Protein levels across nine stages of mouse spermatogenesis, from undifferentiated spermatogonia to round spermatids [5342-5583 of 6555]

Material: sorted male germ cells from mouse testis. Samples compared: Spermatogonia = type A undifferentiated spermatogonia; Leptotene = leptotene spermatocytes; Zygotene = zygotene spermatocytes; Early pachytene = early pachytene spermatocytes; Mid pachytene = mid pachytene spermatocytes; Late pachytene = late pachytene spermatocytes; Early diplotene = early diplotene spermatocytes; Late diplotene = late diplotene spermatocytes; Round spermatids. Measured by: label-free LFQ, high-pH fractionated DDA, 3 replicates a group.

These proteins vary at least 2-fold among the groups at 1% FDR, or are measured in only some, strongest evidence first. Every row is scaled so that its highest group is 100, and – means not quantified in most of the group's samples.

| Symbol | Description | Spermatogonia | Leptotene | Zygotene | Early pachytene | Mid pachytene | Late pachytene | Early diplotene | Late diplotene | Round spermatids |
| --- | --- | --- | --- | --- | --- | --- | --- | --- | --- | --- |
| Plgrkt | Plasminogen receptor (KT) | 100 | 31 | 40 | 59 | 84 | 64 | 63 | 58 | 55 |
| Zc3h4 | Zinc finger CCCH domain-containing protein 4 | 69 | 51 | 49 | 71 | 92 | 100 | 73 | 62 | 75 |
| Cyb5r1 | NADH-cytochrome b5 reductase 1 | 80 | 66 | 100 | 97 | 56 | 51 | 48 | 50 | 58 |
| Sel1l2 | Protein sel-1 homolog 2 | – | – | – | – | – | 30 | 56 | 74 | 100 |
| Dlgap5 | Disks large-associated protein 5 | 66 | 57 | 45 | 69 | 98 | 100 | 84 | 91 | 63 |
| Xlr3a | X-linked lymphocyte-regulated protein 3A | 38 | 100 | 60 | 95 | 50 | 33 | – | 14 | 58 |
| Ormdl1 | ORM1-like protein 1 | 53 | 100 | 69 | – | – | – | 24 | – | 19 |
| Dipk1a | Divergent protein kinase domain 1A | 44 | 100 | 71 | 61 | 22 | 23 | – | – | 21 |
| Samd8 | Sphingomyelin synthase-related protein 1 | – | – | 33 | 56 | 12 | – | – | 57 | 100 |
| Cactin | Splicing factor Cactin | 88 | 100 | 45 | 78 | 79 | 61 | 52 | 23 | 46 |
| Fam133b | Protein FAM133B | 32 | 54 | 56 | 58 | 100 | 73 | 48 | 28 | 67 |
| Ptdss2 | Phosphatidylserine synthase 2 | 28 | 35 | 33 | 56 | 48 | 68 | 85 | 100 | 100 |
| Ttll13 | Tubulin polyglutamylase TTLL13 | 69 | 14 | – | 10 | 42 | 65 | 61 | 100 | 99 |
| Sclt1 | Sodium channel and clathrin linker 1 | 31 | 45 | 41 | 32 | 91 | 89 | 100 | 44 | 67 |
| Mink1 | Misshapen-like kinase 1 | 100 | 14 | 11 | – | – | 8 | 16 | 14 | 14 |
| Cpsf6 | Cleavage and polyadenylation specificity factor subunit 6 | 61 | 56 | 49 | 63 | 91 | 100 | 77 | 66 | 73 |
| Rps8 | Small ribosomal subunit protein eS8 | 100 | 70 | 61 | 48 | 63 | 67 | 73 | 63 | 64 |
| Gga1 | ADP-ribosylation factor-binding protein GGA1 | 86 | 49 | 44 | 46 | 66 | 79 | 54 | 69 | 100 |
| Polr2l | DNA-directed RNA polymerases I, II, and III subunit RPABC5 | 62 | 100 | 62 | 80 | 69 | 25 | 61 | 62 | 58 |
| Snf8 | Vacuolar-sorting protein SNF8 | 46 | 100 | 70 | 69 | 84 | 60 | 44 | 43 | 42 |
| Raly | RNA-binding protein Raly | 100 | 70 | 47 | 43 | 50 | 54 | 49 | 40 | 42 |
| Mis18bp1 | Mis18-binding protein 1 | 59 | 95 | 100 | 53 | 65 | 22 | 41 | 54 | 45 |
| Tex19.2 | Testis-expressed protein 19.2 | 59 | 36 | 38 | 57 | 100 | 70 | 69 | 55 | 61 |
| Net1 | Neuroepithelial cell-transforming gene 1 protein | – | 29 | – | 33 | 100 | 97 | 54 | 25 | 19 |
| Akt1s1 | Proline-rich AKT1 substrate 1 | 73 | 100 | 53 | 35 | 46 | 48 | 71 | 76 | 84 |
| Gde1 | Glycerophosphodiester phosphodiesterase 1 | 100 | – | – | – | – | 13 | – | – | 27 |
| Apbb1 | Amyloid beta precursor protein binding family B member 1 | – | 100 | – | 17 | – | – | – | 46 | 36 |
| Snrpd3 | Small nuclear ribonucleoprotein Sm D3 | 54 | 47 | 50 | 46 | 83 | 73 | 71 | 100 | 79 |
| Brms1 | Breast cancer metastasis-suppressor 1 homolog | 100 | 68 | 34 | 66 | 64 | 90 | 72 | 58 | 45 |
| Tacc3 | Transforming acidic coiled-coil-containing protein 3 | 51 | 63 | 53 | 49 | 66 | 73 | 88 | 100 | 50 |
| Gpn1 | GPN-loop GTPase 1 | 76 | 100 | 69 | 37 | 67 | 66 | 51 | 53 | 57 |
| Znf654 | Zinc finger protein 654 | 27 | 27 | 51 | 77 | 100 | 99 | 61 | 86 | 50 |
| Znf593 | Zinc finger protein 593 | 63 | 64 | 66 | 58 | 89 | 100 | 74 | 66 | 40 |
| Chchd4 | Mitochondrial intermembrane space import and assembly protein 40 | 36 | 60 | 79 | 100 | 60 | 43 | 39 | 50 | 32 |
| Pdcd6 | Programmed cell death protein 6 | 91 | 100 | 79 | 79 | 49 | 63 | 73 | 79 | 96 |
| Fcsk | L-fucose kinase | 45 | 100 | 67 | 59 | 55 | 61 | 77 | 73 | 74 |
| Taf3 | Transcription initiation factor TFIID subunit 3 | 31 | 63 | 83 | 59 | 76 | 72 | 100 | 68 | 70 |
| Trmt10c | tRNA methyltransferase 10 homolog C | 100 | 39 | 40 | 51 | 48 | 45 | 43 | 36 | 30 |
| Slc9b1 | Sodium/hydrogen exchanger 9B1 | – | 20 | 35 | 100 | 21 | – | – | 68 | 62 |
| Rab8b | Ras-related protein Rab-8B | 22 | 23 | 30 | 51 | 48 | 90 | 50 | 100 | 61 |
| Ticrr | Treslin | 13 | 30 | 100 | 64 | 42 | 37 | 22 | 14 | 19 |
| Dgkz | Diacylglycerol kinase zeta | 100 | 23 | 16 | 9 | 18 | 18 | 21 | 21 | – |
| Plcl2 | Inactive phospholipase C-like protein 2 | 100 | 99 | 61 | 31 | – | – | – | – | – |
| Nme5 | Nucleoside diphosphate kinase homolog 5 | – | – | – | – | – | – | – | 14 | 100 |
| Dus2 | tRNA-dihydrouridine(20) synthase [NAD(P)+]-like | 37 | 100 | 62 | 58 | 23 | 55 | 63 | 56 | 33 |
| Sorbs1 | Sorbin and SH3 domain-containing protein 1 | 69 | 100 | 76 | 45 | 15 | – | – | – | 35 |
| Selenof | Selenoprotein F | 20 | 19 | 22 | 30 | 36 | 39 | 45 | 100 | 47 |
| Pdcd5 | Programmed cell death protein 5 | 42 | 68 | 72 | 56 | 52 | 81 | 48 | 100 | 92 |
| Guk1 | Guanylate kinase | 47 | 86 | 61 | 45 | 43 | 46 | 49 | 61 | 100 |
| Keap1 | Kelch-like ECH-associated protein 1 | 52 | 39 | 31 | 24 | 37 | 100 | 100 | 50 | 41 |
| Dpep1 | Dipeptidase 1 | 34 | 100 | 41 | 41 | 27 | – | – | – | 37 |
| Nrdc | Nardilysin | 100 | 57 | 83 | 69 | 79 | 70 | 68 | 50 | 69 |
| Pign | GPI ethanolamine phosphate transferase 1 | 23 | 100 | 60 | 38 | 28 | 35 | 15 | 45 | 47 |
| Pold2 | DNA polymerase delta subunit 2 | 70 | 100 | 72 | 51 | 76 | 63 | 55 | 39 | 45 |
| Gnpda1 | Glucosamine-6-phosphate deaminase 1 | 88 | 100 | 47 | 55 | 57 | 61 | 71 | 85 | 81 |
| Etf1 | Eukaryotic peptide chain release factor subunit 1 | 100 | 76 | 62 | 63 | 73 | 56 | 46 | 48 | 58 |
| Ctnnd2 | Catenin delta-2 | – | 100 | 40 | 21 | – | – | – | – | – |
| Qpct | Glutaminyl-peptide cyclotransferase | – | – | – | 100 | 16 | – | – | – | – |
| Tor1a | Torsin-1A | 35 | 56 | 82 | 100 | 75 | 41 | 71 | 74 | 70 |
| Itga1 | Integrin alpha-1 | 66 | – | 16 | 23 | – | 30 | 61 | 100 | 96 |
| Alms1 | Centrosome-associated protein ALMS1 | 43 | 79 | 100 | 87 | 98 | 93 | 73 | 73 | 76 |
| Cryzl2 | Quinone oxidoreductase-like protein 2 | 65 | 100 | 99 | 100 | 66 | 21 | 49 | 30 | 41 |
| Gbe1 | 1,4-alpha-glucan-branching enzyme | 47 | 65 | 57 | 60 | 78 | 89 | 84 | 98 | 100 |
| Rps17 | Small ribosomal subunit protein eS17 | 100 | 96 | 81 | 59 | 44 | 81 | 95 | 79 | 87 |
| Ppfia2 | Liprin-alpha-2 | 100 | 63 | 53 | 57 | 37 | 47 | 45 | 44 | 45 |
| Celf2 | CUGBP Elav-like family member 2 | 100 | 82 | 80 | 63 | 51 | 60 | 38 | 35 | 57 |
| Tomm5 | Mitochondrial import receptor subunit TOM5 homolog | 51 | 27 | 20 | 36 | 51 | 80 | 33 | 100 | 83 |
| Txndc17 | Thioredoxin domain-containing protein 17 | 100 | 34 | 44 | 51 | 28 | 13 | 68 | 21 | 24 |
| Commd3 | COMM domain-containing protein 3 | 66 | 73 | 70 | 93 | 100 | 78 | 52 | 32 | 45 |
| Fam20b | Glycosaminoglycan xylosylkinase | 31 | 39 | 100 | 95 | 66 | 41 | 53 | 64 | 58 |
| Nelfa | Negative elongation factor A | 71 | 100 | 63 | 49 | 80 | 97 | 80 | 100 | 89 |
| Rnf32 | RING finger protein 32 | 32 | 65 | 55 | 42 | 38 | 49 | 68 | 100 | 91 |
| Tfam | Transcription factor A, mitochondrial | 87 | 78 | 100 | 90 | 38 | 38 | 37 | 38 | 93 |
| Med9 | Mediator of RNA polymerase II transcription subunit 9 | 69 | 100 | 71 | 63 | 72 | 58 | 27 | 64 | 30 |
| Phf14 | PHD finger protein 14 | 66 | 41 | 60 | 72 | 98 | 100 | 86 | 74 | 55 |
| Tpst1 | Protein-tyrosine sulfotransferase 1 | 81 | 65 | 100 | 61 | 43 | 43 | 49 | 67 | 97 |
| Nmnat1 | Nicotinamide/nicotinic acid mononucleotide adenylyltransferase 1 | 32 | 61 | 46 | 57 | 40 | 55 | 78 | 99 | 100 |
| Actr8 | Actin-related protein 8 | 43 | 51 | 49 | 38 | 60 | 71 | 90 | 72 | 100 |
| Arf4 | ADP-ribosylation factor 4 | 60 | 40 | 74 | 97 | 100 | 79 | 62 | 66 | 65 |
| Rbks | Ribokinase | 84 | – | 15 | 35 | 20 | 23 | 55 | 56 | 100 |
| Cabyr | Calcium-binding tyrosine phosphorylation-regulated protein | 5 | 20 | 32 | 77 | – | 18 | – | 18 | 100 |
| Kptn | KICSTOR complex protein kaptin | 100 | 82 | 92 | 53 | 39 | 35 | 30 | 34 | 32 |
| Znf410 | Zinc finger protein 410 | 15 | 100 | 25 | 18 | 15 | 22 | 29 | – | 32 |
| Tex10 | Testis-expressed protein 10 | 100 | 65 | 71 | 67 | 54 | 55 | 53 | 66 | 48 |
| Tmem65 | Transmembrane protein 65 | 48 | 100 | 87 | 72 | 47 | 31 | 52 | 56 | 57 |
| Sphk2 | Sphingosine kinase 2 | 66 | 98 | 49 | 30 | 79 | 66 | 76 | 100 | 52 |
| Ccm2 | Cerebral cavernous malformations protein 2 homolog | 77 | 57 | 100 | 91 | 66 | 35 | 31 | 29 | 30 |
| Aen | Apoptosis-enhancing nuclease | 100 | 31 | – | 31 | – | – | – | 17 | 24 |
| Rps27a | Ubiquitin-ribosomal protein eS31 fusion protein | 60 | 78 | 87 | 100 | 92 | 65 | 50 | 51 | 70 |
| Cep170 | Centrosomal protein of 170 kDa | 48 | 100 | 77 | 61 | 58 | 61 | 53 | 49 | 67 |
| Smg5 | Nonsense-mediated mRNA decay factor SMG5 | 73 | 100 | 67 | 43 | 48 | 51 | 58 | 73 | 85 |
| Tiprl | TIP41-like protein | 70 | 59 | 38 | 51 | 51 | 46 | 55 | 98 | 100 |
| Tmed8 | Protein TMED8 | 100 | 31 | 25 | – | – | – | – | – | 22 |
| Gtf3c1 | General transcription factor 3C polypeptide 1 | 61 | 48 | 53 | 84 | 100 | 90 | 88 | 84 | 87 |
| Supt7l | STAGA complex 65 subunit gamma | 100 | 77 | 80 | 55 | 36 | 35 | 37 | 35 | 44 |
| Ctc1 | CST complex subunit CTC1 | 87 | 47 | 72 | 84 | 97 | 100 | 86 | 84 | 84 |
| Sntb2 | Beta-2-syntrophin | 52 | 100 | 87 | 61 | 69 | 56 | 57 | 46 | 43 |
| Ptn | Pleiotrophin | – | 80 | – | 80 | 24 | 21 | – | – | 100 |
| Kat8 | Histone acetyltransferase KAT8 | 45 | 56 | 41 | 51 | 90 | 100 | 56 | 55 | 85 |
| Med27 | Mediator of RNA polymerase II transcription subunit 27 | 45 | 74 | 65 | 60 | 94 | 98 | 100 | 70 | 65 |
| Kpna4 | Importin subunit alpha-3 | 39 | 44 | 45 | 46 | 100 | 77 | 82 | 74 | 96 |
| Suco | SUN domain-containing ossification factor | – | 42 | 76 | 72 | 39 | 46 | 44 | 100 | 57 |
| Abcc12 | ATP-binding cassette sub-family C member 12 | 29 | 24 | – | – | 28 | 59 | 66 | 81 | 100 |
| Arf6 | ADP-ribosylation factor 6 | 100 | 74 | 78 | 79 | 61 | 48 | 42 | 48 | 67 |
| Habp2 | Factor VII-activating protease | 43 | 100 | 55 | 62 | 8 | 42 | 82 | 67 | 88 |
| Timm8a1 | Mitochondrial import inner membrane translocase subunit Tim8 A | 100 | 57 | 41 | 19 | 21 | 26 | 14 | 17 | 26 |
| Iws1 | Protein IWS1 homolog | 51 | 78 | 82 | 100 | 49 | 63 | 69 | 88 | 72 |
| Tbc1d4 | TBC1 domain family member 4 | 86 | 100 | 58 | 43 | 16 | 22 | 54 | 51 | 57 |
| Ctdnep1 | CTD nuclear envelope phosphatase 1 | 64 | 33 | 67 | 74 | 59 | 82 | 100 | – | 71 |
| Rp2 | Protein XRP2 | 91 | 100 | 81 | 89 | 25 | – | – | – | 69 |
| Atxn2 | Ataxin-2 | 47 | 53 | 50 | 68 | 95 | 100 | 73 | 62 | 69 |
| Ebag9 | Receptor-binding cancer antigen expressed on SiSo cells | 30 | – | 52 | 57 | 100 | 74 | 97 | 76 | 86 |
| Zc3hav1l | Zinc finger CCCH-type antiviral protein 1-like | 100 | 69 | 29 | 21 | – | – | – | – | – |
| Rrp36 | Ribosomal RNA processing protein 36 homolog | 46 | 100 | 18 | 34 | 40 | 37 | 12 | 12 | 47 |
| Rab43 | Ras-related protein Rab-43 | 43 | 51 | 100 | 81 | 29 | 34 | 33 | 49 | 32 |
| Ttc17 | Tetratricopeptide repeat protein 17 | 24 | 34 | 80 | 100 | 40 | 35 | 39 | 29 | 44 |
| Septin14 | Septin-14 | – | 81 | 92 | 100 | 43 | 23 | 33 | 34 | 58 |
| Hcls1 | Hematopoietic lineage cell-specific protein | 100 | – | – | 6 | – | – | – | – | – |
| Casp8ap2 | CASP8-associated protein 2 | 19 | 100 | 65 | 44 | 24 | 22 | 41 | 54 | 32 |
| Aifm2 | Ferroptosis suppressor protein 1 | 100 | – | – | 47 | 77 | 71 | 60 | 79 | 67 |
| Dna2 | DNA replication ATP-dependent helicase/nuclease DNA2 | 76 | 92 | 75 | 47 | 59 | 100 | 89 | 64 | 66 |
| Nme1 | Nucleoside diphosphate kinase A | 100 | 78 | 50 | 48 | 58 | 50 | 54 | 58 | 68 |
| Mrm3 | rRNA methyltransferase 3, mitochondrial | 100 | 51 | 98 | 56 | – | 20 | – | – | – |
| Ppp2r5a | Serine/threonine-protein phosphatase 2A 56 kDa regulatory subunit alpha isoform | 100 | 22 | 9 | 31 | 17 | 21 | 35 | 15 | 42 |
| Zbtb33 | Transcriptional regulator Kaiso | 100 | 36 | 56 | 25 | 33 | 12 | 35 | 32 | 45 |
| Bloc1s4 | Biogenesis of lysosome-related organelles complex 1 subunit 4 | 39 | 50 | 44 | 46 | 56 | 92 | 100 | 90 | 81 |
| B9d2 | B9 domain-containing protein 2 | – | – | – | 19 | 60 | 42 | 100 | 47 | 76 |
| Rpgr | X-linked retinitis pigmentosa GTPase regulator | 15 | 62 | 100 | 61 | 29 | 28 | 29 | 77 | 73 |
| Nap1l1 | Nucleosome assembly protein 1-like 1 | 91 | 57 | 56 | 49 | 82 | 100 | 81 | 81 | 64 |
| Itgav | Integrin alpha-V | 100 | 62 | 49 | 39 | 18 | – | 22 | – | – |
| Mon1a | Vacuolar fusion protein MON1 homolog A | 61 | 88 | 13 | 100 | 57 | 96 | 96 | 65 | 71 |
| Rnf115 | E3 ubiquitin-protein ligase RNF115 | 100 | 66 | 39 | 43 | 27 | – | – | – | – |
| Smg1 | Serine/threonine-protein kinase SMG1 | 48 | 72 | 63 | 57 | 68 | 73 | 92 | 100 | 84 |
| Znf106 | Zinc finger protein 106 | 100 | 24 | 30 | 47 | 90 | 48 | 31 | 28 | 24 |
| Dstyk | Dual serine/threonine and tyrosine protein kinase | 92 | 100 | 33 | 26 | 30 | 33 | 37 | 27 | 24 |
| Epyc | Epiphycan | – | – | – | – | – | – | 25 | 100 | 19 |
| Arl14epl | ARL14 effector protein-like | – | – | 100 | 54 | 29 | 39 | 49 | 36 | – |
| Kmt5c | Histone-lysine N-methyltransferase KMT5C | 35 | 99 | 100 | 30 | 48 | 65 | 76 | 94 | 62 |
| Q3TEI4 | Uncharacterized protein C15orf39 homolog | 33 | – | – | 38 | 86 | 100 | 53 | 19 | 42 |
| Pcgf5 | Polycomb group RING finger protein 5 | 51 | 65 | 50 | 80 | 94 | 100 | 62 | 39 | 41 |
| Ep300 | Histone acetyltransferase p300 | 100 | 77 | 42 | 67 | 48 | 37 | 30 | 19 | 53 |
| Ccdc174 | Coiled-coil domain-containing protein 174 | 44 | 96 | 100 | 94 | 54 | 58 | 79 | 46 | 66 |
| Myo10 | Unconventional myosin-X | 100 | – | – | 8 | – | – | – | – | – |
| Tmem192 | Transmembrane protein 192 | 46 | 58 | 100 | 76 | 33 | 50 | 52 | 44 | 46 |
| Nbeal2 | Neurobeachin-like protein 2 | 56 | 93 | 49 | 39 | 20 | 59 | 68 | 94 | 100 |
| Polr2g | DNA-directed RNA polymerase II subunit RPB7 | 56 | 57 | 42 | 62 | 79 | 100 | 91 | 91 | 77 |
| Tbx1 | T-box transcription factor TBX1 | 44 | 100 | 18 | – | 30 | – | – | – | – |
| Psmg3 | Proteasome assembly chaperone 3 | 78 | 39 | 46 | 47 | 96 | 95 | 100 | 94 | 80 |
| Gfer | FAD-linked sulfhydryl oxidase ALR | 24 | 100 | 94 | 85 | 43 | 46 | 34 | 36 | 55 |
| Dnph1 | 5-hydroxymethyl-dUMP N-hydrolase | 62 | 100 | 71 | 44 | 52 | 65 | 57 | 67 | 73 |
| Ncdn | Neurochondrin | 100 | 65 | 28 | 31 | 58 | 29 | 21 | 17 | 19 |
| Chmp7 | Charged multivesicular body protein 7 | 100 | 86 | 39 | 44 | 74 | 65 | 73 | 62 | 64 |
| Atp5f1c | ATP synthase F(1) complex subunit gamma, mitochondrial | 88 | 56 | 49 | 63 | 100 | 82 | 92 | 93 | 77 |
| Mtatp8 | ATP synthase F(0) complex subunit 8 | 52 | 34 | 53 | 55 | 32 | 52 | 100 | 83 | 56 |
| Dapk3 | Death-associated protein kinase 3 | 100 | 26 | 45 | 30 | – | – | – | – | – |
| Spam1 | Hyaluronidase PH-20 | – | – | – | 11 | – | – | – | – | 100 |
| Efcab7 | EF-hand calcium-binding domain-containing protein 7 | 16 | – | – | 17 | 50 | 100 | 93 | 98 | 61 |
| Atg4b | Cysteine protease ATG4B | 36 | 100 | 58 | 51 | 66 | 72 | 71 | 73 | 83 |
| Chaf1b | Chromatin assembly factor 1 subunit B | 100 | 45 | 52 | 42 | 46 | 42 | 40 | 37 | 29 |
| Parp2 | Poly [ADP-ribose] polymerase 2 | 58 | 100 | 92 | 91 | 98 | 77 | 56 | 46 | 60 |
| Arhgef7 | Rho guanine nucleotide exchange factor 7 | 100 | 69 | 66 | 47 | 46 | 47 | 48 | 50 | 56 |
| Slc30a6 | Zinc transporter 6 | 30 | 71 | 70 | 78 | 63 | 63 | 100 | 73 | 45 |
| Mcl1 | Induced myeloid leukemia cell differentiation protein Mcl-1 homolog | 68 | 100 | 29 | 31 | 40 | 51 | 43 | 54 | 56 |
| Cdkal1 | Threonylcarbamoyladenosine tRNA methylthiotransferase | 69 | 78 | 100 | 67 | 43 | 46 | 50 | 49 | 54 |
| Scly | Selenocysteine lyase | 43 | – | 18 | 15 | 19 | 34 | 25 | 100 | 46 |
| Nprl2 | GATOR1 complex protein NPRL2 | 31 | 52 | 54 | 74 | 100 | 58 | 47 | 42 | 42 |
| Epg5 | Ectopic P granules protein 5 homolog | 42 | 39 | 55 | 53 | 61 | 92 | 100 | 95 | 78 |
| Paqr3 | Progestin and adipoQ receptor family member 3 | – | – | – | – | 16 | 45 | 57 | 100 | 46 |
| Cux1 | Protein CASP | 46 | 100 | 91 | 82 | 41 | 39 | 42 | 48 | 65 |
| Sh2b1 | SH2B adapter protein 1 | 57 | 60 | 55 | 49 | 92 | 94 | 97 | 100 | 68 |
| Trit1 | tRNA dimethylallyltransferase | 100 | 63 | 68 | 50 | 40 | 33 | – | – | – |
| Phospho1 | Phosphoethanolamine/phosphocholine phosphatase | 37 | 100 | 66 | 45 | – | – | – | – | 28 |
| Fktn | Ribitol-5-phosphate transferase FKTN | – | – | – | 23 | 62 | – | 47 | 100 | 79 |
| Tmcc1 | Transmembrane and coiled-coil domains protein 1 | 95 | 37 | 54 | 87 | 98 | 79 | 100 | 80 | 73 |
| Gosr1 | Golgi SNAP receptor complex member 1 | 84 | 83 | 74 | 57 | 45 | 40 | 55 | 99 | 100 |
| Ssu72 | RNA polymerase II subunit A C-terminal domain phosphatase SSU72 | 54 | 47 | 65 | 46 | 87 | 100 | 75 | 61 | 60 |
| Chtf18 | Chromosome transmission fidelity protein 18 homolog | 99 | 100 | 51 | 36 | 40 | 41 | 91 | 16 | 41 |
| Ube2g2 | Ubiquitin-conjugating enzyme E2 G2 | 28 | 61 | 70 | 84 | 66 | 68 | 83 | 100 | 100 |
| Col1a2 | Collagen alpha-2(I) chain | 71 | – | 31 | 50 | 17 | 12 | – | 73 | 100 |
| Ufm1 | Ubiquitin-fold modifier 1 | 55 | 69 | 100 | 83 | 43 | 48 | 25 | 24 | 33 |
| Ddx24 | ATP-dependent RNA helicase DDX24 | 89 | 100 | 92 | 69 | 58 | 52 | 50 | 59 | 48 |
| Dhrs13 | Dehydrogenase/reductase SDR family member 13 | 54 | 56 | 100 | 78 | 31 | 28 | 34 | 27 | 40 |
| Nr2c2ap | Nuclear receptor 2C2-associated protein | 81 | 100 | 32 | 32 | – | – | 69 | 35 | 35 |
| Lipe | Hormone-sensitive lipase | 100 | 18 | 15 | 31 | 27 | 11 | 8 | 42 | 24 |
| Dars2 | Aspartate--tRNA ligase, mitochondrial | 94 | 55 | 100 | 93 | 67 | 71 | 65 | 63 | 48 |
| Nectin3 | Nectin-3 | 32 | 43 | 61 | 80 | 42 | 100 | 73 | 66 | 94 |
| Lactb2 | Endoribonuclease LACTB2 | 78 | 100 | 84 | 59 | 84 | 59 | 61 | 48 | 40 |
| Peak1 | Inactive tyrosine-protein kinase PEAK1 | 100 | – | 19 | 10 | – | – | – | – | – |
| Exosc4 | Exosome complex component RRP41 | 100 | 76 | 72 | 95 | 79 | 81 | 76 | 59 | 41 |
| Psmd10 | 26S proteasome non-ATPase regulatory subunit 10 | 46 | 100 | 29 | 19 | 39 | 22 | 14 | 9 | 28 |
| Gba1 | Lysosomal acid glucosylceramidase | 100 | 39 | 62 | 60 | 30 | 43 | 36 | 59 | 43 |
| Eola1 | Protein EOLA1 | 100 | 16 | – | – | – | – | – | – | – |
| Washc1 | WASH complex subunit 1 | 100 | 44 | 75 | 54 | 45 | 37 | 34 | 19 | 13 |
| Gan | Gigaxonin | 35 | – | 30 | 34 | 52 | 72 | 100 | 85 | 65 |
| Ip6k1 | Inositol hexakisphosphate kinase 1 | 73 | 59 | 42 | 46 | 37 | 36 | 41 | 50 | 100 |
| Pstk | L-seryl-tRNA(Sec) kinase | 33 | 100 | 52 | 37 | 35 | 82 | 24 | 29 | 28 |
| Tle1 | Transducin-like enhancer protein 1 | 100 | 81 | 38 | 47 | 62 | 43 | 33 | – | 23 |
| Matn1 | Matrilin-1 | – | 76 | 100 | 70 | 16 | – | – | – | – |
| Vps26c | Vacuolar protein sorting-associated protein 26C | 100 | 62 | 69 | 62 | 36 | 31 | 27 | 33 | 38 |
| Cep135 | Centrosomal protein of 135 kDa | 34 | 70 | 61 | 63 | 28 | 48 | 56 | 100 | 59 |
| Svip | Small VCP/p97-interacting protein | 31 | 75 | 67 | 87 | 100 | – | 65 | 62 | 76 |
| Znf131 | Zinc finger protein 131 | 24 | 19 | 44 | 38 | 87 | 100 | 74 | 49 | 49 |
| Hnrnpd | Heterogeneous nuclear ribonucleoprotein D0 | 60 | 61 | 54 | 49 | 61 | 74 | 83 | 100 | 83 |
| Riok1 | Serine/threonine-protein kinase RIO1 | 100 | 52 | 76 | 72 | 67 | 55 | 44 | 32 | 45 |
| Cercam | Inactive glycosyltransferase 25 family member 3 | 27 | 100 | 52 | 23 | – | – | – | – | – |
| Gcfc2 | Intron Large complex component GCFC2 | 69 | 42 | 72 | 39 | 83 | 76 | 100 | 80 | 88 |
| Kiz | Centrosomal protein kizuna | 17 | 21 | 16 | 24 | 51 | 100 | 43 | 22 | 50 |
| Nle1 | Notchless protein homolog 1 | 100 | 95 | 73 | 54 | 94 | 79 | 51 | 35 | 54 |
| Nmral1 | NmrA-like family domain-containing protein 1 | 51 | 100 | 43 | 48 | 43 | 72 | 71 | 57 | 57 |
| Lmtk2 | Serine/threonine-protein kinase LMTK2 | 31 | 53 | 60 | 77 | 35 | 39 | 62 | 100 | 65 |
| Rmc1 | Regulator of MON1-CCZ1 complex | 37 | 41 | 45 | 38 | 56 | 90 | 65 | 78 | 100 |
| Lin54 | Protein lin-54 homolog | 99 | 97 | 35 | 23 | – | – | – | 63 | 100 |
| Jmjd1c | Probable JmjC domain-containing histone demethylation protein 2C | 77 | 45 | 75 | 100 | 82 | 98 | 92 | 65 | 52 |
| Cacna2d1 | Voltage-dependent calcium channel subunit alpha-2/delta-1 | 100 | 26 | 16 | 18 | 12 | 27 | – | – | – |
| Pip5k1a | Phosphatidylinositol 4-phosphate 5-kinase type-1 alpha | 32 | 100 | 62 | 52 | 47 | 84 | 76 | 67 | 45 |
| Prss41 | Serine protease 41 | – | 26 | 100 | 68 | 94 | 68 | 56 | 59 | 51 |
| Zcrb1 | Zinc finger CCHC-type and RNA-binding motif-containing protein 1 | 38 | 42 | 89 | 38 | – | – | 100 | 97 | – |
| Pnisr | Arginine/serine-rich protein PNISR | 47 | 44 | 36 | 61 | 100 | 92 | 100 | 59 | 63 |
| Vav1 | Proto-oncogene vav | 100 | 13 | – | – | – | – | 13 | – | – |
| Ikbkb | Inhibitor of nuclear factor kappa-B kinase subunit beta | 64 | 91 | 89 | 75 | 100 | 93 | 65 | 62 | 40 |
| Znf592 | Zinc finger protein 592 | 17 | 32 | – | 100 | 15 | – | – | – | – |
| Trpm7 | Transient receptor potential cation channel subfamily M member 7 | 38 | 70 | 63 | 36 | 84 | 9 | 100 | 35 | – |
| Pcbp2 | Poly(rC)-binding protein 2 | 45 | 68 | 47 | 47 | 100 | 85 | 77 | 76 | 73 |
| Itgb3 | Integrin beta-3 | 100 | 14 | – | – | – | – | – | – | – |
| Atp5mf | ATP synthase F(0) complex subunit f, mitochondrial | 80 | 39 | 59 | 56 | 57 | 65 | 100 | 96 | 76 |
| Aar2 | Protein AAR2 homolog | 69 | 76 | 37 | 44 | 55 | 75 | 43 | 100 | 99 |
| Snx17 | Sorting nexin-17 | 100 | 42 | – | 24 | 34 | 29 | 38 | – | – |
| Mlh1 | DNA mismatch repair protein Mlh1 | 100 | 74 | 65 | 41 | 77 | 67 | 37 | 23 | 22 |
| Heatr6 | HEAT repeat-containing protein 6 | 49 | 38 | 42 | 57 | 100 | 85 | 65 | 19 | 44 |
| Ppie | Peptidyl-prolyl cis-trans isomerase E | 100 | 60 | 50 | 50 | 59 | 61 | 57 | 60 | 51 |
| Ndufa12 | NADH dehydrogenase [ubiquinone] 1 alpha subcomplex subunit 12 | 60 | 53 | 49 | 77 | 82 | 88 | 81 | 100 | 81 |
| Adprm | Manganese-dependent ADP-ribose/CDP-alcohol diphosphatase | 37 | 98 | 37 | 38 | 45 | – | 46 | 88 | 100 |
| Srp9 | Signal recognition particle 9 kDa protein | 30 | 92 | 100 | 75 | 69 | 63 | 50 | 67 | 59 |
| Slc4a2 | Anion exchange protein 2 | 23 | 41 | 72 | 96 | 100 | 78 | 64 | 53 | 65 |
| Pter | N-acetyltaurine hydrolase | 100 | – | 13 | – | – | – | – | – | – |
| Zkscan3 | Zinc finger protein with KRAB and SCAN domains 3 | 22 | 20 | 100 | 51 | 17 | 41 | 38 | 36 | 15 |
| Exoc6b | Exocyst complex component 6B | 41 | 69 | 100 | 67 | 71 | 89 | 93 | 72 | 69 |
| Rybp | RING1 and YY1-binding protein | 42 | 61 | 37 | 51 | 81 | 100 | 76 | 53 | 60 |
| Cnst | Consortin | 32 | 46 | 19 | 17 | – | – | – | 87 | 100 |
| Pcnx3 | Pecanex-like protein 3 | 100 | 20 | 33 | 79 | 39 | 39 | 33 | – | 41 |
| Mrpl45 | Large ribosomal subunit protein mL45 | 100 | 65 | 76 | 89 | 61 | 75 | 58 | 52 | 47 |
| Vps37a | Vacuolar protein sorting-associated protein 37A | 49 | 46 | 57 | 67 | 94 | 100 | 71 | 77 | 80 |